## Protein levels in human HFF-1 foreskin fibroblasts over 24 hours of monkeypox virus infection

Primary-like human foreskin fibroblasts (HFF-1) were infected with a clinical monkeypox virus isolate at high multiplicity of infection or mock-infected, and whole-cell lysates were collected at 0, 6, 12 and 24 hours. Monkeypox virus is an orthopoxvirus, a relative of vaccinia, that replicates in the cytoplasm. Poxviruses are known to shut off host protein synthesis, block antiviral responses and disturb the cell cycle. Mock-infected cells sampled at each time point serve as the matched controls.

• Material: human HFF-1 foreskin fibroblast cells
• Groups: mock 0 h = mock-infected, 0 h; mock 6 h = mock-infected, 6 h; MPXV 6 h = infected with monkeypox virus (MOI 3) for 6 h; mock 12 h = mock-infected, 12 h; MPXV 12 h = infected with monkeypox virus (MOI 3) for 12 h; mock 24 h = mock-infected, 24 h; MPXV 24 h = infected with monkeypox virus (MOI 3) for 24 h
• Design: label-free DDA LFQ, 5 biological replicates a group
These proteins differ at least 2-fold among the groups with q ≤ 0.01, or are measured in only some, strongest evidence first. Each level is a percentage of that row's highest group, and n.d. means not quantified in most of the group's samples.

gene_name,protein_name,mock 0 h,mock 6 h,MPXV 6 h,mock 12 h,MPXV 12 h,mock 24 h,MPXV 24 h
COL1A2,Collagen alpha-2(I) chain,100,87,66,74,25,63,2
COL1A1,Collagen alpha-1(I) chain,98,100,79,85,29,76,4
COL12A1,Collagen alpha-1(XII) chain,89,100,91,93,55,80,4
CEMIP,Cell migration-inducing and hyaluronan-binding protein,100,95,76,83,47,96,8
COL18A1,Collagen alpha-1(XVIII) chain,100,95,72,77,50,66,9
GPC1,Glypican-1,84,77,59,82,36,100,9
THBS1,Thrombospondin-1,100,87,76,85,41,94,21
SPARC,SPARC,99,100,67,88,25,78,9
SERPINE1,Plasminogen activator inhibitor 1,100,50,50,38,33,30,9
HSPA1A/HSPA1B,Heat shock 70 kDa protein 1A,33,31,35,35,51,35,100
LOXL2,Lysyl oxidase homolog 2,100,92,98,100,57,89,19
MXRA8,Matrix remodeling-associated protein 8,89,91,84,100,25,92,n.d.
TPM1,Tropomyosin alpha-1 chain,75,86,75,100,42,98,32
TPM2,Tropomyosin beta chain,94,89,65,97,41,100,31
TRIM25,E3 ubiquitin/ISG15 ligase TRIM25,82,100,45,96,38,88,32
RRM2,Ribonucleoside-diphosphate reductase subunit M2,n.d.,n.d.,30,13,100,n.d.,89
CSPG4,Chondroitin sulfate proteoglycan 4,35,45,46,56,38,100,35
IFIT5,Interferon-induced protein with tetratricopeptide repeats 5,88,75,23,100,n.d.,66,n.d.
P4HA2,Prolyl 4-hydroxylase subunit alpha-2,96,100,100,98,88,85,33
PXDN,Peroxidasin homolog,89,100,81,76,55,72,26
IGFBP5,Insulin-like growth factor-binding protein 5,100,85,79,68,42,63,34
HSPG2,Basement membrane-specific heparan sulfate proteoglycan core protein,38,50,41,64,52,100,31
CCN2,CCN family member 2,100,70,58,48,20,42,n.d.
GREM1,Gremlin-1,87,96,78,99,60,100,35
CYB5R3,NADH-cytochrome b5 reductase 3,38,37,36,50,40,100,67
KPNA2,Importin subunit alpha-1,21,41,37,43,32,100,50
OAT,"Ornithine aminotransferase, mitochondrial",88,91,96,100,100,85,48
PTGS2,Prostaglandin G/H synthase 2,44,40,56,40,100,29,92
CTNNB1,Catenin beta-1,97,81,71,94,79,100,26
FRMD6,FERM domain-containing protein 6,100,71,93,95,65,75,27
MMP1,Interstitial collagenase,90,100,84,66,43,47,23
KIF23,Kinesin-like protein KIF23,29,36,34,66,69,100,21
CD248,Endosialin,59,69,58,100,37,85,n.d.
CD81,CD81 antigen,75,74,68,98,56,100,42
MMP14,Matrix metalloproteinase-14,100,95,97,99,74,84,48
MFGE8,Lactadherin,69,86,87,87,73,100,42
FBLN2,Fibulin-2,37,71,52,82,42,100,39
ENG,Endoglin,78,88,76,100,62,70,41
EGFR,Epidermal growth factor receptor,90,94,75,100,79,88,41
H1-3,Histone H1.3,32,37,45,62,48,51,100
HMOX1,Heme oxygenase 1,66,58,53,59,66,42,100
FBLN1,Fibulin-1,53,57,66,54,32,100,n.d.
MKI67,Proliferation marker protein Ki-67,24,44,44,66,64,100,38
CD109,CD109 antigen,74,78,78,94,78,100,46
CCN1,CCN family member 1,100,78,62,80,54,63,36
B2M,Beta-2-microglobulin,88,78,82,95,66,100,45
LOX,Protein-lysine 6-oxidase,100,89,90,65,47,73,n.d.
RFTN1,Raftlin,69,89,73,84,58,100,49
TK1,"Thymidine kinase, cytosolic",36,81,65,100,84,94,56
TOP2A,DNA topoisomerase 2-alpha,n.d.,59,42,74,69,100,71
ATP5IF1,"ATPase inhibitor, mitochondrial",100,71,68,54,47,45,30
IQGAP3,Ras GTPase-activating-like protein IQGAP3,52,62,50,67,35,100,32
APP,Amyloid-beta precursor protein,81,89,86,72,46,100,n.d.
UBL5,Ubiquitin-like protein 5,62,62,53,68,30,100,n.d.
APLP2,Amyloid beta precursor like protein 2,80,79,68,81,42,100,n.d.
PTK7,Inactive tyrosine-protein kinase 7,78,97,73,87,69,100,45
ECE1,Endothelin-converting enzyme 1,97,98,97,88,89,100,46
CYB5R1,NADH-cytochrome b5 reductase 1,57,48,58,79,92,100,70
DST,Dystonin,89,90,85,88,74,100,49
HTRA1,Serine protease HTRA1,68,78,82,76,65,100,39
HACD3,Very-long-chain (3R)-3-hydroxyacyl-CoA dehydratase 3,50,48,53,63,66,66,100
GPX8,Probable glutathione peroxidase 8,47,45,56,71,71,100,65
FSTL1,Follistatin-related protein 1,72,77,100,84,44,64,n.d.
TRIM4,E3 ubiquitin-protein ligase TRIM4,85,49,57,n.d.,n.d.,100,71
FADS2,Acyl-CoA 6-desaturase,100,79,75,51,47,64,n.d.

Extracellular matrix proteins made by fibroblasts, including type I, XII and XVIII collagens, SPARC, LOXL2, MMP1 and the CCN growth factors, fall steadily with infection and are lowest in infected cells at 24 hours, consistent with poxvirus host shut-off of secreted proteins. In contrast, heat shock protein 70 (HSPA1A/HSPA1B) and prostaglandin G/H synthase 2 (PTGS2) peak in infected cells. The interferon-induced IFIT5 was not detected in infected cells at 12 and 24 hours, and MXRA8 was not detected at 24 hours. Poxviruses encode their own ribonucleotide reductase small subunit, so the rise of RRM2 in infected cells may partly reflect viral rather than host protein.